Plasma metabolite levels in healthy adults and in type 2 diabetes with or without polyneuropathy

Plasma from adults in the ADDITION-Denmark cohort was profiled by untargeted LC-MS/MS metabolomics, on average about 13 years after their type 2 diabetes was diagnosed by screening. The groups are healthy controls, people with type 2 diabetes without neuropathy, and people with type 2 diabetes and diabetic polyneuropathy. Diabetic polyneuropathy is damage to the sensory peripheral nerves and is the most common complication of type 2 diabetes.

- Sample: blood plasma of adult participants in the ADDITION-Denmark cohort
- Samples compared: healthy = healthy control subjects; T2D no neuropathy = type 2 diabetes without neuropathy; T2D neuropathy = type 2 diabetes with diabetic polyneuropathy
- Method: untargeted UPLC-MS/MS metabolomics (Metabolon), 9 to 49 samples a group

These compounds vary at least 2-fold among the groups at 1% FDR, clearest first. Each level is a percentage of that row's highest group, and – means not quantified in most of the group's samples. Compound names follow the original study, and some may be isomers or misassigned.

- Metformin: healthy = <1, T2D no neuropathy = 93, T2D neuropathy = 100
- Taurodeoxycholic acid: healthy = 14, T2D no neuropathy = 100, T2D neuropathy = 71
- 1-Carboxyethylvaline: healthy = 26, T2D no neuropathy = 94, T2D neuropathy = 100
- 1-Carboxyethylisoleucine: healthy = 25, T2D no neuropathy = 100, T2D neuropathy = 91
- 1-Carboxyethyltyrosine: healthy = 24, T2D no neuropathy = 100, T2D neuropathy = 91
- 1-Carboxyethylleucine: healthy = 29, T2D no neuropathy = 100, T2D neuropathy = 98
- 1-Carboxyethylphenylalanine: healthy = 32, T2D no neuropathy = 100, T2D neuropathy = 94
- Glycodeoxycholic acid: healthy = 26, T2D no neuropathy = 100, T2D neuropathy = 81
- CAR 20:0 (tentative): healthy = 100, T2D no neuropathy = 43, T2D neuropathy = 40
- PC 18:2/18:2: healthy = 100, T2D no neuropathy = 49, T2D neuropathy = 50
- HexCer 18:2;O2/23:0 (tentative): healthy = 100, T2D no neuropathy = 51, T2D neuropathy = 42

Metformin was not detected in the healthy controls and is high in both diabetes groups. The 1-carboxyethyl amino acids, which are known to rise with metformin use, follow the same pattern, as do the glycine and taurine conjugates of deoxycholic acid. Much of the difference between the diabetic and healthy groups may therefore reflect glucose-lowering treatment and not the disease itself, and the healthy group is small.